Laser-microdissected crypts and villi of mouse small intestine after chronic alcohol or pair-fed control diet (1 to 263 of 526)

Adult C57BL mice were fed for eight weeks either a Lieber-DeCarli liquid diet containing ethanol or an isocaloric control diet, given in matched (pair-fed) amounts. Crypts and villi were then cut from frozen sections of the small intestine by laser capture microdissection, about 3,000 cells per sample, and analysed by label-free DIA proteomics. Crypts hold the stem cells and the Paneth cells, which secrete antimicrobial peptides such as α-defensins. Villi are lined mainly by absorptive enterocytes, with scattered goblet cells.

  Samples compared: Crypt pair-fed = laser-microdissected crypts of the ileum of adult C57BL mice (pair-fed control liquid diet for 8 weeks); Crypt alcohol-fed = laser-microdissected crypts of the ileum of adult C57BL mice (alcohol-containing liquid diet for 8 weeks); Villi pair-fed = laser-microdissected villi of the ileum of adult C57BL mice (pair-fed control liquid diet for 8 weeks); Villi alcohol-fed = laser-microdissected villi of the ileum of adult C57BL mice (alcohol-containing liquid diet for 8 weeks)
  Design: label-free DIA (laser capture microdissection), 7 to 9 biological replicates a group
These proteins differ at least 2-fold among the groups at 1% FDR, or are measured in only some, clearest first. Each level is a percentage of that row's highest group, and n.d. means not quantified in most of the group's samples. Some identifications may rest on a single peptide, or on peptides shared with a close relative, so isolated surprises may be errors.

Gene	Crypt pair-fed	Crypt alcohol-fed	Villi pair-fed	Villi alcohol-fed
Defa23	100	3	n.d.	n.d.
Adh5	14	100	16	12
Itln1	90	100	3	5
Cyp4f14	9	12	50	100
Defa20	100	19	2	4
Mogat2	6	10	60	100
Slc6a19	2	6	83	100
Mpp1	7	11	74	100
Adh1	11	100	12	13
Slc27a4	13	19	77	100
Krt20	8	13	59	100
Mttp	9	17	86	100
Tmigd1	5	8	100	81
Casp8	13	13	32	100
Enpep	9	20	96	100
Apob	14	24	82	100
Rdh7	8	19	34	100
Slc12a2	97	100	15	19
Acsl5	10	12	70	100
Cyp2d26	8	18	57	100
Ace2	12	19	72	100
Slc5a4a	12	20	80	100
Slc2a9	13	32	75	100
Xpnpep2	13	17	100	81
Postn	100	76	19	10
Ces2e	9	14	58	100
Soat2	14	23	68	100
Cdhr5	14	23	100	74
Cdhr2	18	22	100	87
Ggt1	6	19	90	100
Agmo	11	21	72	100
Naaladl1	10	13	100	95
Fads2	100	77	17	14
Gimap4	26	20	100	18
Cir1	20	27	67	100
Cndp2	13	22	85	100
Mptx1	100	53	7	n.d.
Slc5a1	13	18	72	100
Hkdc1	11	24	68	100
Heph	18	27	82	100
Reep6	22	31	72	100
Eln	100	50	11	14
Abhd6	17	20	91	100
Fmo5	10	22	69	100
Dcn	100	77	30	18
Slc1a5	100	82	31	25
Pm20d1	16	23	63	100
Nolc1	95	100	11	22
Abcb11	21	25	100	96
Dgat1	19	23	72	100
Rsl1d1	100	75	28	23
Ace	13	17	58	100
Nmes1	18	36	100	92
Hsd17b2	18	23	81	100
Ylpm1	12	17	43	100
Slc44a4	20	19	100	74
Slc9c1	12	22	65	100
Bcl2l15	18	23	100	69
Slc3a1	12	23	98	100
Anpep	5	9	100	83
Dpep1	8	11	100	85
Fmo4	14	52	86	100
Nat10	100	96	29	24
Nop2	100	86	33	23
Cyp4v2	n.d.	24	69	100
Clcn2	20	36	90	100
Stat1	46	22	100	25
Abcb1a	12	17	62	100
Dpp4	11	18	100	90
Cad	100	80	30	25
Rpp38	17	18	52	100
Iqgap2	21	25	83	100
Bop1	100	81	41	23
Slc15a1	n.d.	15	91	100
Gpat3	30	30	100	97
Epb41l3	31	39	64	100
Lpcat3	25	25	78	100
Fabp6	12	26	78	100
Tmt1b	26	29	84	100
Cyp4b1	19	24	40	100
Abcg8	30	34	79	100
Chp2	22	31	65	100
Dnmt1	100	71	31	21
Fmo2	100	67	23	32
Imp3	100	83	27	19
Emb	19	n.d.	94	100
Gk	26	n.d.	89	100
Apoc3	12	49	64	100
Dpt	100	88	29	40
Maob	13	33	52	100
Maoa	11	31	66	100
Sult1d1	16	38	100	91
Abhd3	13	18	84	100
Btnl1	21	26	98	100
Cox7a1	18	30	82	100
Acsl6	17	21	67	100
Abcd3	31	40	83	100
Cyp3a13	14	18	84	100
Slc25a20	34	34	100	95
Mep1b	12	19	100	92
Prxl2b	27	43	89	100
Myh14	31	42	88	100
Iap	n.d.	21	100	65
Dpyd	21	32	60	100
Slc5a8	21	29	100	81
Ddx24	100	77	35	22
Atp1a4	32	38	84	100
Abcb4	12	20	97	100
Rcc2	100	98	46	35
Gsdmd	23	27	97	100
Npm1	99	100	33	38
Rpf2	100	65	n.d.	21
Clca4a	n.d.	22	70	100
Gsdme	35	31	100	86
Utp20	100	84	25	24
Slc51b	13	18	100	88
Defa29	100	17	n.d.	n.d.
Slc30a1	32	23	100	79
Clrn3	30	36	82	100
Gtpbp4	100	93	49	34
Xrn1	100	73	28	28
Gal3st2	25	29	88	100
Nod2	16	19	64	100
Gnl3	100	88	44	35
Tkfc	23	28	100	86
Atp1b1	35	36	92	100
Smc4	100	92	33	28
Fabp2	12	17	54	100
Pes1	100	88	37	36
Slc7a7	n.d.	24	100	85
Golt1a	26	22	100	92
Rab3a	100	63	26	n.d.
Slc4a4	33	40	67	100
Slc52a2	23	37	68	100
Tmem120a	19	23	93	100
Ddx21	99	100	40	35
Snu13	89	100	34	38
Gopc	55	53	100	34
Hsd3b3	21	37	73	100
Slc26a2	40	41	85	100
Mcm3	92	100	32	34
Vil1	20	27	81	100
Dmbt1	100	45	21	26
Wdr43	100	83	35	34
Ifitm2	100	78	22	17
Plcd1	21	30	100	96
Fbxo6	38	35	100	85
Slc34a2	n.d.	17	100	92
Ubtf	93	100	32	40
Top2a	100	57	24	19
Nedd4	100	97	43	49
Actg2	100	95	29	30
Gpa33	41	37	100	79
Tbl3	100	62	33	23
Defa22/Defa21	100	22	n.d.	n.d.
Pigr	93	100	41	30
Cyp2c40	27	57	67	100
Ilvbl	32	39	100	95
Col6a5	75	100	20	31
Slc7a8	22	38	31	100
Dhcr24	23	31	65	100
Abcg2	30	35	98	100
Gda	17	20	59	100
Nol11	100	99	16	38
Mep1a	20	37	85	100
Marcks	96	100	31	32
Sqor	39	46	100	99
Slc39a4	42	39	100	88
Chp1	24	32	100	93
Lpin3	37	48	92	100
Glrx	24	28	72	100
Rnasel	19	21	100	80
Cds1	37	40	90	100
Q91V76	24	35	68	100
Pepd	24	29	67	100
Trpm4	41	45	96	100
Prxl2a	100	87	34	63
Slc25a15	32	37	69	100
Numb	29	36	64	100
Slc29a1	100	82	37	36
Eci1	26	100	31	32
Aldob	25	32	86	100
Pwp2	100	93	54	36
Ehhadh	34	42	73	100
Utp6	100	85	32	29
Myo7b	38	48	74	100
Rrp15	100	97	27	31
Glod5	29	64	95	100
Ces2c	16	17	71	100
Plscr1	35	27	99	100
Pcyox1l	100	86	30	23
Abcg5	34	38	87	100
Gfm1	51	42	100	30
Slc67a1	27	25	92	100
Agpat1	38	34	93	100
Hsd11b1	97	100	34	34
Rfc4	100	87	37	34
Ewsr1	100	73	54	26
Rab3d	96	100	40	45
Elmo3	27	n.d.	81	100
Ehd1	43	49	94	100
Epx	100	96	31	26
Brix1	100	72	30	32
Ssrp1	100	100	47	44
Rdh16	n.d.	33	55	100
Ebna1bp2	100	83	29	42
Ly75	33	28	100	100
Ifi27l2b	19	40	53	100
Trim31	34	50	100	81
Fn1	100	95	37	50
Nol9	100	83	42	33
Lum	100	67	34	31
Acox1	23	27	54	100
Aldh1b1	21	76	78	100
Ugt1a1	28	46	74	100
Mcm5	100	87	46	44
Cbx3	98	100	36	41
Mcm7	100	92	40	37
Ezr	24	29	64	100
Nherf1	21	28	79	100
Mgat4a	44	60	93	100
Map1b	90	100	n.d.	48
H2-Ab1	46	30	100	79
Supt16h	100	83	48	38
Slc4a1	33	28	63	100
Gimap5/Gimap3	45	50	100	37
Rab27a	100	72	48	42
Pls1	17	22	100	86
Eci2	33	50	63	100
H2-DMa	59	31	100	69
Utp3	98	100	n.d.	28
Pdcd11	100	86	41	38
Nop58	90	100	45	43
Ephb2	100	98	34	39
Acad11	27	42	74	100
Hsd17b7	37	47	100	98
Cdh17	40	50	100	99
H2-T3	39	56	84	100
Smc2	100	92	50	44
Dkc1	100	93	40	50
Rpl7l1	100	77	30	29
Hsph1	100	77	48	46
Fkbp11	100	72	53	35
Parp1	100	100	38	39
Nsdhl	52	48	96	100
Cd82	n.d.	15	100	73
Ddx50	86	100	42	42
Prdx5	51	45	100	94
Snx9	42	42	85	100
Agpat2	20	23	98	100
Tapbp	53	37	100	58
Lamb2	100	87	29	34
Plvap	31	49	96	100
Pdcd4	61	100	23	43
Mvp	41	47	95	100
Dnajc9	100	79	56	32
Fdft1	39	33	100	91
Xdh	53	43	97	100
Crocc	22	33	82	100
Pdlim3	100	82	28	27
Kntc1	100	69	n.d.	29
H2-K1	52	35	100	72
Endog	27	32	84	100

Paneth-cell products such as α-defensins 20 and 23 and intelectin-1a peak in crypts. Enterocyte machinery for absorbing and packaging dietary fat and amino acids peaks in villi, including Mogat2, Mttp, Apob, Slc6a19, Ace2 and the brush-border cadherins Cdhr2 and Cdhr5. Among the diet effects, the alcohol dehydrogenases Adh1 and Adh5 are highest in crypts of alcohol-fed mice, the α-defensins are lower there, and Cyp4f14, Rdh7 and caspase-8 are highest in villi of alcohol-fed mice; microdissected regions also carry some stroma, such as periostin in the crypt samples.